# Extracellular metabolites in spent medium of wild-type and ridA mutant Salmonella Typhimurium LT2 with isoleucine or glycine

Wild-type and ridA null mutant Salmonella enterica serovar Typhimurium LT2 were cultured for 16 h in minimal medium, either alone or with 1 mM L-isoleucine or 1 mM glycine. The cell-free spent medium was lyophilized and analysed by 1H NMR. Loss of the enamine deaminase RidA lets 2-aminoacrylate, made by threonine dehydratase (IlvA), damage pyridoxal 5'-phosphate enzymes such as serine hydroxymethyltransferase. Isoleucine suppresses this by inhibiting IlvA, and glycine compensates for the loss of GlyA activity.

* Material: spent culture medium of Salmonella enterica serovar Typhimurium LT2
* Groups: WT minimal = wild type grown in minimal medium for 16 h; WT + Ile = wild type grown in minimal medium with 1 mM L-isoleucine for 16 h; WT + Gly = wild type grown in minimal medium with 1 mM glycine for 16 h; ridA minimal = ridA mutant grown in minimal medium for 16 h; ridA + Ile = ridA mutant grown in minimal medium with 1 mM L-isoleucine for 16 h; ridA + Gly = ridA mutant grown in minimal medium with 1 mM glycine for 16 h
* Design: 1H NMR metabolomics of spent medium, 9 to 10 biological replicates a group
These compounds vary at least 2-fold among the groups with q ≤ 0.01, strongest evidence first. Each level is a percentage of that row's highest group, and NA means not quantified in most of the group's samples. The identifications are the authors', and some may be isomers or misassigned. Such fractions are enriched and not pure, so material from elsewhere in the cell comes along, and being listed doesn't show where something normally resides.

| molecule | WT minimal | WT + Ile | WT + Gly | ridA minimal | ridA + Ile | ridA + Gly |
| --- | --- | --- | --- | --- | --- | --- |
| 2-Aminobutyric acid | 19 | <1 | 100 | <1 | <1 | 10 |
| 2-Isopropylmalic acid | 38 | 6 | 46 | 100 | 7 | 60 |
| Valine | 20 | 16 | 21 | 100 | 13 | 30 |
| Lactic acid | 43 | 38 | 25 | 100 | 40 | 53 |
| Uracil | 100 | 62 | 99 | 30 | 73 | 66 |
| Formic acid | 98 | 85 | 95 | 35 | 89 | 100 |
| Putrescine | 69 | 48 | 63 | 100 | 47 | 64 |

The ridA mutant in plain minimal medium releases the most valine and 2-isopropylmalate, an intermediate of leucine biosynthesis. Both fall to wild-type levels when isoleucine is supplied. Formate and uracil are lower in the medium of the unsupplemented ridA mutant, and 2-aminobutyrate peaks in the wild type given glycine.